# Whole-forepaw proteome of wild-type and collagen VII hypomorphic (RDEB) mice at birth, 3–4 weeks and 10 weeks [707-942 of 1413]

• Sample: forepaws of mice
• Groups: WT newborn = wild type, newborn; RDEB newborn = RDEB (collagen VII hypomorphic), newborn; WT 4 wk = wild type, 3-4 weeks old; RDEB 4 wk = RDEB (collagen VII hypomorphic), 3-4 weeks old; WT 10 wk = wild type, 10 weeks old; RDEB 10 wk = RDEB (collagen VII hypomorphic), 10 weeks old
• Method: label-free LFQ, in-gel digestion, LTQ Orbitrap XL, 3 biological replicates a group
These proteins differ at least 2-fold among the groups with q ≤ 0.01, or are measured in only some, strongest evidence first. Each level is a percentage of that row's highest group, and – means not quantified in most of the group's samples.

| gene | protein name | WT newborn | RDEB newborn | WT 4 wk | RDEB 4 wk | WT 10 wk | RDEB 10 wk |
| --- | --- | --- | --- | --- | --- | --- | --- |
| Plvap | Plasmalemma vesicle-associated protein | 17 | 18 | 52 | 24 | 58 | 100 |
| Safb | Scaffold attachment factor B1 | 100 | 93 | 66 | 88 | 27 | 28 |
| Hdac2 | Histone deacetylase 2 | 100 | 79 | 87 | 74 | 32 | 52 |
| Raver1 | Ribonucleoprotein PTB-binding 1 | 100 | 93 | 31 | 46 | 25 | 25 |
| Ptbp1 | Polypyrimidine tract-binding protein 1 | 100 | 82 | 65 | 52 | 43 | 36 |
| Pdlim5 | PDZ and LIM domain protein 5 | 18 | 34 | 29 | 21 | 100 | 38 |
| Fdps | Farnesyl pyrophosphate synthase | 56 | 68 | 31 | 35 | 100 | 58 |
| Cd34 | Hematopoietic progenitor cell antigen CD34 | 30 | 73 | 100 | 96 | 27 | 30 |
| Rrbp1 | Ribosome-binding protein 1 | 100 | 83 | 91 | 94 | 33 | 47 |
| Nagk | N-acetyl-D-glucosamine kinase | 38 | 37 | 100 | 43 | 82 | 95 |
| Palmd | Palmdelphin | 35 | 39 | 35 | 26 | 100 | 53 |
| Cyp20a1 | Cytochrome P450 20A1 | 64 | 46 | 100 | 54 | – | 28 |
| Tbl2 | Transducin beta-like protein 2 | 100 | 76 | 99 | 35 | 36 | 21 |
| Polr2b | DNA-directed RNA polymerase II subunit RPB2 | 92 | 100 | 65 | 83 | 36 | 37 |
| Capza2 | F-actin-capping protein subunit alpha-2 | 39 | 45 | 59 | 51 | 100 | 99 |
| Ogn | Mimecan | 34 | 34 | 43 | 37 | 100 | 76 |
| Pofut2 | GDP-fucose protein O-fucosyltransferase 2 | 38 | 100 | 81 | – | – | 17 |
| Rnps1 | RNA-binding protein with serine-rich domain 1 | 75 | 100 | 36 | 27 | 31 | 31 |
| Maged2 | Melanoma-associated antigen D1 | 100 | 68 | 47 | 25 | – | – |
| Sod1 | Superoxide dismutase [Cu-Zn] | 25 | 42 | 54 | 61 | 100 | 94 |
| Pin4 | Peptidyl-prolyl cis-trans isomerase NIMA-interacting 4 | 25 | 32 | 100 | 75 | 82 | 59 |
| Mogs | Mannosyl-oligosaccharide glucosidase | 100 | 92 | 59 | 55 | 39 | 41 |
| Gys1 | Glycogen [starch] synthase, muscle | 32 | 52 | 26 | 19 | 100 | 50 |
| Naalad2 | N-acetylated-alpha-linked acidic dipeptidase 2 | 24 | 34 | 100 | 53 | 88 | 55 |
| Serpinf2 | Alpha-2-antiplasmin | 27 | 37 | 63 | 40 | 90 | 100 |
| Psmb9 | Proteasome subunit beta type-9 | – | – | – | 31 | 24 | 100 |
| Got2 | Aspartate aminotransferase, mitochondrial | 34 | 30 | 44 | 41 | 100 | 56 |
| Myoz1 | Myozenin-1 | 18 | 51 | 24 | 14 | 100 | 53 |
| Ttn | Titin | 18 | 49 | 39 | 38 | 100 | 58 |
| Sptbn2 | Spectrin beta chain | 41 | 29 | 58 | 67 | 100 | 96 |
| Me1 | NADP-dependent malic enzyme | 32 | 33 | 59 | 44 | 100 | 96 |
| Ddx39b | Spliceosome RNA helicase Ddx39b | 100 | 88 | 70 | 64 | 37 | 53 |
| Ca2 | Carbonic anhydrase 2 | 24 | 93 | 24 | 34 | 63 | 100 |
| Taldo1 | Transaldolase | 43 | 36 | 58 | 82 | 98 | 100 |
| Entpd1 | Ectonucleoside triphosphate diphosphohydrolase 1 | 23 | 24 | 45 | 44 | 46 | 100 |
| Fkbp4 | Peptidyl-prolyl cis-trans isomerase FKBP4 | 100 | 67 | 56 | 74 | 37 | 25 |
| Emilin3 | EMILIN-3 | 100 | 76 | 18 | 27 | – | – |
| Hcfc1 | Host cell factor 1 | 96 | 100 | 57 | 59 | 48 | 34 |
| H1-1 | Histone H1.1 | 98 | 100 | 78 | 60 | 41 | 35 |
| Mov10 | Putative helicase MOV-10 | 100 | 91 | 21 | 29 | – | 32 |
| Tnc | Tenascin | 85 | 61 | 58 | 92 | 25 | 100 |
| Rdh11 | Retinol dehydrogenase 11 | 24 | 27 | 49 | 41 | 100 | 48 |
| Prrx1 | Paired mesoderm homeobox protein 1 | 76 | 91 | 100 | 59 | 40 | 22 |
| Ap1g1 | AP-1 complex subunit gamma-1 | 100 | 81 | 68 | 70 | 32 | 49 |
| Dtymk | Thymidylate kinase | 100 | 76 | 25 | 32 | 28 | 28 |
| Adh5 | Alcohol dehydrogenase class-3 | 73 | 32 | 24 | 33 | 97 | 100 |
| Enpp1 | Ectonucleotide pyrophosphatase/phosphodiesterase family member 1 | 83 | 55 | 100 | 81 | 32 | 26 |
| Supt5h | Transcription elongation factor SPT5 | 95 | 100 | 78 | 69 | 41 | 32 |
| Cndp2 | Cytosolic non-specific dipeptidase | 32 | 66 | 43 | 77 | 82 | 100 |
| Atp6v0d1 | V-type proton ATPase subunit d 1 | 39 | 27 | 37 | 59 | 67 | 100 |
| Cpm | Carboxypeptidase M | 100 | 81 | 58 | 95 | 50 | 21 |
| Tacstd2 | Tumor-associated calcium signal transducer 2 | 40 | 29 | 53 | 60 | 100 | 85 |
| Cdc23 | Cell division cycle protein 23 homolog | 100 | 100 | 47 | 37 | – | 28 |
| Pcyt1a | Choline-phosphate cytidylyltransferase A | 79 | 47 | 100 | 56 | 28 | 52 |
| Anapc5 | Anaphase-promoting complex subunit 5 | 100 | 83 | 31 | 50 | – | 30 |
| Kng1 | Kininogen-1 | 32 | 39 | 20 | 41 | 33 | 100 |
| Ube2h | Ubiquitin-conjugating enzyme E2 H | 100 | 79 | 44 | 39 | 21 | 36 |
| Srrm1 | Serine/arginine repetitive matrix protein 1 | 63 | 100 | 25 | 27 | 22 | 34 |
| Tmed10 | Transmembrane emp24 domain-containing protein 10 | 32 | 48 | 100 | 76 | 80 | 79 |
| S100a16 | Protein S100-A16 | 22 | 33 | 61 | 84 | 100 | 48 |
| Lama5 | Laminin subunit alpha-5 | 31 | 34 | 53 | 100 | 84 | 85 |
| Arpc1b | Actin-related protein 2/3 complex subunit 1B | 45 | 31 | 63 | 100 | 68 | 80 |
| Mta1 | Metastasis-associated protein MTA1 | 100 | 90 | 57 | 35 | 29 | 31 |
| Cox4i1 | Cytochrome c oxidase subunit 4 isoform 1, mitochondrial | 25 | 34 | 45 | 61 | 100 | 55 |
| Paics | Bifunctional phosphoribosylaminoimidazole carboxylase/phosphoribosylaminoimidazole succinocarboxamide synthetase | 100 | 75 | 51 | 45 | 32 | 45 |
| Ckb | Creatine kinase B-type | 29 | 33 | 100 | 61 | 39 | 33 |
| Cfb | Complement factor B | 28 | 26 | 98 | 89 | 100 | 88 |
| Sf3b1 | Splicing factor 3B subunit 1 | 99 | 100 | 71 | 77 | 37 | 37 |
| Hsd17b8 | (3R)-3-hydroxyacyl-CoA dehydrogenase | 26 | 19 | 39 | 53 | 100 | 41 |
| Nin | Ninein | 58 | 100 | 17 | 86 | – | – |
| Elp1 | Elongator complex protein 1 | 100 | 46 | 38 | 69 | 24 | 33 |
| Lad1 | Ladinin-1 | 26 | 40 | 31 | 55 | 87 | 100 |
| Klhl41 | Kelch-like protein 41 | 27 | 56 | 33 | 20 | 100 | 30 |
| Fen1 | Flap endonuclease 1 | 100 | 45 | 100 | 67 | 29 | 56 |
| Smarcc1 | SWI/SNF complex subunit SMARCC1 | 100 | 86 | 61 | 63 | 35 | 28 |
| Slc25a1 | Tricarboxylate transport protein, mitochondrial | 39 | 31 | 62 | 58 | 90 | 100 |
| Ide | Insulin-degrading enzyme | 26 | 27 | 53 | 61 | 69 | 100 |
| Rps28 | Small ribosomal subunit protein eS28 | 25 | 49 | 55 | 48 | 100 | 86 |
| Rab32 | Ras-related protein Rab-32 | 34 | 30 | 36 | 100 | 41 | 49 |
| Fasn | Fatty acid synthase | 47 | 34 | 47 | 39 | 74 | 100 |
| Cnpy4 | Protein canopy homolog 4 | 100 | 58 | 71 | 83 | 26 | 26 |
| Anxa3 | Annexin A3 | 34 | 32 | 64 | 46 | 85 | 100 |
| Pdxdc1 | Pyridoxal-dependent decarboxylase domain-containing protein 1 | 92 | 81 | 100 | 75 | 37 | 34 |
| P4hb | Protein disulfide-isomerase | 96 | 96 | 100 | 76 | 36 | 54 |
| Akr1a1 | Aldo-keto reductase family 1 member A1 | 38 | 37 | 65 | 40 | 85 | 100 |
| Hnrnpr | Heterogeneous nuclear ribonucleoprotein Q | 100 | 81 | 60 | 39 | 52 | 34 |
| Hmox2 | Heme oxygenase 2 | 43 | 32 | 94 | 56 | 100 | 98 |
| Aldh7a1 | Alpha-aminoadipic semialdehyde dehydrogenase | 59 | 100 | 73 | 70 | 73 | 30 |
| Ckmt1 | Creatine kinase U-type, mitochondrial | 36 | 42 | 56 | 51 | 83 | 100 |
| Cfap20 | Cilia- and flagella-associated protein 20 | 100 | 30 | – | 23 | 17 | – |
| Dhx9 | ATP-dependent RNA helicase A | 98 | 100 | 66 | 77 | 46 | 40 |
| Hmgb2 | High mobility group protein B2 | 85 | 81 | 83 | 100 | 34 | 40 |
| Copb1 | Coatomer subunit beta | 88 | 83 | 98 | 100 | 39 | 48 |
| Asprv1 | Retroviral-like aspartic protease 1 | 100 | 97 | 31 | 31 | 40 | 38 |
| Ostc | Oligosaccharyltransferase complex subunit OSTC | 100 | 52 | 87 | 53 | 39 | 26 |
| Tmem263 | Transmembrane protein 263 | 51 | 40 | 100 | 73 | 23 | 22 |
| Calm4 | Calmodulin-4 | 56 | 60 | 22 | 44 | 56 | 100 |
| Nup160 | Nuclear pore complex protein Nup160 | 100 | 54 | 76 | 74 | 25 | 33 |
| Pdlim1 | PDZ and LIM domain protein 1 | 40 | 36 | 51 | 50 | 100 | 93 |
| Bccip | BRCA2 and CDKN1A-interacting protein | 100 | 67 | 64 | 49 | 28 | 34 |
| Suclg1 | Succinate--CoA ligase [ADP/GDP-forming] subunit alpha, mitochondrial | 31 | 31 | 62 | 37 | 100 | 67 |
| Rad23a | UV excision repair protein RAD23 homolog A | 51 | 100 | 56 | 38 | 35 | 31 |
| Msra | Mitochondrial peptide methionine sulfoxide reductase | 25 | 28 | 75 | 100 | 64 | 86 |
| Vim | Vimentin | 42 | 54 | 50 | 48 | 100 | 87 |
| Csrp2 | Cysteine and glycine-rich protein 2 | 100 | 53 | 38 | 67 | 25 | 43 |
| Iigp1 | Interferon-inducible GTPase 1 | – | – | – | 15 | – | 100 |
| Prpf3 | U4/U6 small nuclear ribonucleoprotein Prp3 | 86 | 100 | 53 | 60 | 30 | 37 |
| Hbb-b1 |  | 27 | 100 | 19 | 28 | 31 | 30 |
| Nup62 | Nuclear pore glycoprotein p62 | 94 | 100 | 27 | 39 | 25 | 43 |
| Erp29 | Endoplasmic reticulum resident protein 29 | 100 | 81 | 77 | 55 | 28 | 34 |
| Apcs | Serum amyloid P-component | 37 | 30 | 21 | 100 | 35 | 89 |
| U2surp | U2 snRNP-associated SURP motif-containing protein | 100 | 80 | 49 | 29 | 25 | 25 |
| Chad | Chondroadherin | 36 | 32 | 100 | 68 | 59 | 43 |
| Col9a2 | Collagen alpha-2(IX) chain | 100 | 67 | 21 | 26 | – | – |
| Col28a1 | Collagen alpha-1(XXVIII) chain | – | – | 27 | 23 | 65 | 100 |
| Arl8a | ADP-ribosylation factor-like protein 8A | 23 | 29 | 100 | 62 | 67 | 77 |
| Glud1 | Glutamate dehydrogenase 1, mitochondrial | 46 | 39 | 99 | 79 | 100 | 92 |
| Scamp2 | Secretory carrier-associated membrane protein 2 | 20 | 33 | 100 | 34 | 51 | 76 |
| Dhx30 | ATP-dependent RNA helicase DHX30 | 100 | 53 | 52 | 43 | – | 32 |
| Hsd17b4 | Peroxisomal multifunctional enzyme type 2 | 44 | 35 | 100 | 89 | 97 | 75 |
| Lmnb2 | Lamin-B2 | 48 | 71 | 36 | 40 | 86 | 100 |
| Tnxb | Tenascin X | 34 | 48 | 89 | 64 | 100 | 84 |
| Hyi | Putative hydroxypyruvate isomerase | – | – | 31 | 37 | 33 | 100 |
| Sh3bgrl3 | SH3 domain-binding glutamic acid-rich-like protein 3 | 30 | 30 | 27 | 61 | 77 | 100 |
| Anapc2 | Anaphase-promoting complex subunit 2 | 96 | 100 | 34 | 42 | 35 | 18 |
| Pfkm | ATP-dependent 6-phosphofructokinase, muscle type | 20 | 34 | 46 | 37 | 100 | 31 |
| Gnb2 | Guanine nucleotide-binding protein G(I)/G(S)/G(T) subunit beta-2 | 41 | 40 | 60 | 28 | 100 | 82 |
| Srsf1 | Serine/arginine-rich splicing factor 1 | 100 | 93 | 33 | 33 | 38 | 27 |
| Elp2 | Elongator complex protein 2 | 100 | 40 | 26 | 26 | – | – |
| Ahsa1 | Activator of 90 kDa heat shock protein ATPase homolog 1 | 100 | 65 | 68 | 67 | 36 | 28 |
| Hddc2 | 5'-deoxynucleotidase HDDC2 | 83 | 100 | 38 | 30 | 42 | 57 |
| Emilin1 | EMILIN-1 | 100 | 97 | 54 | 83 | 22 | 49 |
| Gstt3 | Glutathione S-transferase theta-3 | 31 | 30 | 82 | 51 | 100 | 77 |
| Krt1 | Keratin, type II cytoskeletal 1 | 46 | 56 | 36 | 41 | 76 | 100 |
| Gpx1 | Glutathione peroxidase 1 | 32 | 57 | 39 | 56 | 85 | 100 |
| Ptgr1 | Prostaglandin reductase 1 | 41 | 37 | 45 | 43 | 75 | 100 |
| H2-Ab1 | H-2 class II histocompatibility antigen, A beta chain | – | – | 26 | 54 | 29 | 100 |
| Alg5 | Dolichyl-phosphate beta-glucosyltransferase | 34 | 23 | 100 | 26 | 54 | 83 |
| Alox12b | Arachidonate 12-lipoxygenase, 12R-type | 66 | 73 | 33 | 21 | 100 | 32 |
| Tmed9 | Transmembrane emp24 domain-containing protein 9 | 65 | 80 | 100 | 100 | 37 | 52 |
| Hp1bp3 | Heterochromatin protein 1-binding protein 3 | 96 | 69 | 100 | 82 | 40 | 61 |
| RO60 | RNA-binding protein Ro60 | 44 | 82 | 100 | 57 | 28 | 23 |
| Hk1 | Hexokinase-1 | 32 | 46 | 70 | 60 | 100 | 88 |
| Stx7 | Syntaxin-7 | 27 | 46 | 94 | 33 | 87 | 100 |
| Fabp5 | Fatty acid-binding protein 5 | 25 | 33 | 19 | 40 | 39 | 100 |
| Cst3 | Cystatin-C | 27 | 22 | 100 | 43 | 100 | 44 |
| Sqor | Sulfide:quinone oxidoreductase, mitochondrial | 32 | 29 | 65 | 56 | 69 | 100 |
| Rap1gds1 | Rap1 GTPase-GDP dissociation stimulator 1 | 100 | 75 | 52 | 86 | 30 | 30 |
| Bpifb9b | BPI fold containing family B, member 9B | 21 | 31 | 63 | 36 | 22 | 100 |
| Pnn | Pinin | 100 | 80 | 45 | 53 | 29 | 36 |
| Tfg | TFG protein | 100 | 88 | 89 | 90 | 37 | 41 |
| Dpm1 | Dolichol-phosphate mannosyltransferase subunit 1 | 94 | 73 | 71 | 100 | 30 | 47 |
| Gstt2 | Glutathione S-transferase theta-2 | 24 | – | 35 | 100 | 38 | 92 |
| Scgb2b26 | ABPBG26 | – | – | 100 | 22 | 22 | 21 |
| Ap1m1 | AP-1 complex subunit mu-1 | 94 | 40 | 100 | 83 | 36 | 44 |
| Epdr1 | Mammalian ependymin-related protein 1 | 32 | 46 | 66 | 100 | 74 | 36 |
| Ktn1 | Kinectin | 86 | 100 | 70 | 78 | 36 | 46 |
| Icam1 | Intercellular adhesion molecule 1 | 21 | 30 | 28 | 100 | – | 65 |
| Nudt21 | Cleavage and polyadenylation specificity factor subunit 5 | 100 | 80 | 51 | 63 | 37 | 40 |
| Srp14 | Signal recognition particle 14 kDa protein | 100 | 84 | 72 | 48 | 28 | 48 |
| Nucb2 | Nucleobindin-2 | 37 | 49 | 100 | 68 | 43 | 40 |
| H6pd | GDH/6PGL endoplasmic bifunctional protein | 70 | 100 | 53 | 55 | 26 | 43 |
| Gcat | 2-amino-3-ketobutyrate coenzyme A ligase, mitochondrial | 100 | 67 | 52 | 23 | 71 | 22 |
| Rab21 | Ras-related protein Rab-21 | 39 | 46 | 36 | 100 | 76 | 87 |
| Aldh3a2 | Aldehyde dehydrogenase family 3 member A2 | 28 | 50 | 97 | 75 | 100 | 78 |
| Cltb | Clathrin light chain B | 47 | 51 | 27 | 100 | 90 | 64 |
| Nefm | Neurofilament medium polypeptide | 38 | 51 | 46 | 65 | 98 | 100 |
| Fbn1 | Fibrillin-1 | 40 | 42 | 86 | 100 | 20 | 24 |
| Cotl1 | Coactosin-like protein | 54 | 40 | 26 | 85 | 42 | 100 |
| Ndrg2 | Protein NDRG2 | 35 | 40 | 50 | 30 | 100 | 70 |
| Cast | Calpastatin | 64 | 62 | 34 | 45 | 93 | 100 |
| Gmppb | Mannose-1-phosphate guanylyltransferase catalytic subunit beta | 71 | 50 | 100 | 82 | 34 | 42 |
| Srsf3 | Serine/arginine-rich splicing factor 3 | 73 | 100 | 29 | 69 | 45 | 37 |
| Smc4 | Structural maintenance of chromosomes protein 4 | 100 | 81 | 35 | 40 | 53 | 63 |
| Tcerg1 | Transcription elongation regulator 1 | 100 | 89 | 65 | 66 | 31 | 40 |
| Pdap1 | 28 kDa heat- and acid-stable phosphoprotein | 100 | 87 | 77 | 66 | 23 | 82 |
| Galk1 | Galactokinase | 100 | 92 | 57 | 60 | 35 | 34 |
| Tomm40 | Mitochondrial import receptor subunit TOM40 homolog | 100 | 48 | 75 | 72 | 36 | 46 |
| Thy1 | Thy-1 membrane glycoprotein | 40 | 35 | 73 | 100 | 53 | 37 |
| Atp5me | ATP synthase F(0) complex subunit e, mitochondrial | 29 | 22 | 35 | 23 | 100 | 40 |
| Ddost | Dolichyl-diphosphooligosaccharide--protein glycosyltransferase 48 kDa subunit | 97 | 89 | 100 | 72 | 36 | 61 |
| Vwf | von Willebrand factor | 21 | 40 | 43 | 60 | 40 | 100 |
| Clip1 | CAP-Gly domain-containing linker protein 1 | 29 | 34 | 51 | 68 | 100 | 49 |
| Smc3 | Structural maintenance of chromosomes protein 3 | 80 | 100 | 72 | 86 | 45 | 39 |
| Bcat2 | Branched-chain-amino-acid aminotransferase, mitochondrial | 43 | 35 | 51 | 39 | 100 | 58 |
| Nomo1 | BOS complex subunit NOMO1 | 71 | 88 | 80 | 100 | 47 | 35 |
| Uchl1 | Ubiquitin carboxyl-terminal hydrolase isozyme L1 | 40 | 37 | 35 | 45 | 100 | 59 |
| Smarcc2 | SWI/SNF complex subunit SMARCC2 | 69 | 100 | 50 | 41 | 29 | 29 |
| Lgals7 | Galectin | 37 | 49 | 49 | 51 | 100 | 65 |
| Dnmt1 | DNA (cytosine-5)-methyltransferase 1 | 100 | 37 | 34 | 45 | 43 | 43 |
| Vwa1 | von Willebrand factor A domain-containing protein 1 | 27 | 53 | 32 | 34 | 100 | 76 |
| Mgst1 | Microsomal glutathione S-transferase 1 | 30 | 27 | 72 | 86 | 69 | 100 |
| Nfu1 | NFU1 iron-sulfur cluster scaffold homolog, mitochondrial | 100 | 61 | 33 | 70 | 22 | 41 |
| Ncbp1 | Nuclear cap-binding protein subunit 1 | 100 | 71 | 57 | 64 | 39 | 37 |
| Serpina1a | Alpha-1-antitrypsin 1-1 | – | – | – | 17 | 47 | 100 |
| Dsc1 | Desmocollin-1 | 42 | 39 | 44 | 42 | 100 | 82 |
| Idi1 | Isopentenyl-diphosphate Delta-isomerase 1 | 57 | 67 | 26 | 67 | 100 | 83 |
| Mpc2 | Mitochondrial pyruvate carrier 2 | 40 | 20 | 42 | 39 | 100 | 83 |
| Commd6 | COMM domain-containing protein 6 | 40 | 35 | 34 | 28 | 100 | 64 |
| Actbl2 | Beta-actin-like protein 2 | 52 | 100 | 32 | 37 | 42 | 80 |
| Krt7 | Keratin, type II cytoskeletal 7 | 26 | 89 | 28 | 22 | 44 | 100 |
| Stt3a | Dolichyl-diphosphooligosaccharide--protein glycosyltransferase subunit STT3A | 97 | 71 | 87 | 100 | 32 | 50 |
| Ogdh | 2-oxoglutarate dehydrogenase complex component E1 | 36 | 41 | 63 | 57 | 100 | 90 |
| Pc | Pyruvate carboxylase, mitochondrial | 38 | 46 | 83 | 67 | 100 | 95 |
| Alg2 | Alpha-1,3/1,6-mannosyltransferase ALG2 | 100 | 58 | 77 | 41 | 26 | 29 |
| Rab8a | Ras-related protein Rab-8A | 58 | 61 | 27 | 70 | 54 | 100 |
| Q6PIU9 | Uncharacterized protein FLJ45252 homolog | 100 | 40 | 27 | 22 | – | – |
| Nup205 | Nucleoporin 205 | 100 | 76 | 41 | 80 | 24 | 46 |
| Stmn1 | Stathmin | 100 | 91 | 29 | 46 | 42 | 35 |
| Srp72 | Signal recognition particle subunit SRP72 | 100 | 66 | 81 | 77 | 32 | 37 |
| Lipe | Hormone-sensitive lipase | 31 | 35 | 69 | 51 | 100 | 94 |
| Naxd | ATP-dependent (S)-NAD(P)H-hydrate dehydratase | 43 | 47 | 98 | 53 | 100 | 80 |
| Sart3 | Spliceosome associated factor 3, U4/U6 recycling protein | 100 | 67 | 97 | 79 | 38 | 53 |
| Coq6 | Ubiquinone biosynthesis monooxygenase COQ6, mitochondrial | 16 | – | 21 | 65 | 100 | – |
| Ppid | Peptidyl-prolyl cis-trans isomerase D | 100 | 74 | 55 | 63 | 33 | 37 |
| Ear1/Ear2 | Eosinophil cationic protein 1 | – | – | 61 | 100 | 67 | 38 |
| Hnrnpll | Heterogeneous nuclear ribonucleoprotein L-like | 97 | 100 | 86 | 53 | 33 | 48 |
| Gsn | Gelsolin | 46 | 52 | 72 | 76 | 100 | 95 |
| Ddx17 | Probable ATP-dependent RNA helicase DDX17 | 100 | 76 | 54 | 43 | 39 | 36 |
| Eif4e | Eukaryotic translation initiation factor 4E | 72 | 86 | 78 | 100 | 29 | 35 |
| Mrto4 | mRNA turnover protein 4 homolog | 100 | 94 | 49 | 70 | 32 | 66 |
| Rpl18a | Large ribosomal subunit protein eL20 | 100 | 55 | 43 | 72 | 40 | 29 |
| Egfr | Epidermal growth factor receptor | 22 | 40 | 29 | 31 | 100 | 62 |
| Col12a1 | Collagen alpha-1(XII) chain | 100 | 86 | 67 | 93 | 35 | 76 |
| Meltf | Melanotransferrin | 100 | 94 | 38 | 37 | – | – |
| B2m | Beta-2-microglobulin | 30 | 23 | 36 | 62 | 44 | 100 |
| Dnaja1 | DnaJ homolog subfamily A member 1 | 71 | 84 | 100 | 88 | 45 | 27 |
| Upf1 | Regulator of nonsense transcripts 1 | 91 | 85 | 86 | 100 | 53 | 40 |
| Arhgdib | Rho GDP-dissociation inhibitor 2 | 49 | 55 | 33 | 87 | 38 | 100 |
| Lta4h | Leukotriene A-4 hydrolase | 38 | 38 | 56 | 72 | 46 | 100 |
| Rpl19 | Large ribosomal subunit protein eL19 | 51 | 41 | 68 | 100 | 34 | 39 |
| Kpna4 | Importin subunit alpha-3 | 68 | 100 | 31 | 59 | 29 | 27 |
| Qki | KH domain-containing RNA-binding protein QKI | 100 | 97 | 63 | 57 | 39 | 29 |
| Erc1 | ELKS/Rab6-interacting/CAST family member 1 | 95 | 86 | 87 | 100 | 45 | 34 |
| Rras2 | Ras-related protein R-Ras2 | 58 | 77 | 32 | 100 | 91 | 90 |
| Ces2g | Carboxylic ester hydrolase | 87 | 100 | 77 | 40 | 41 | 49 |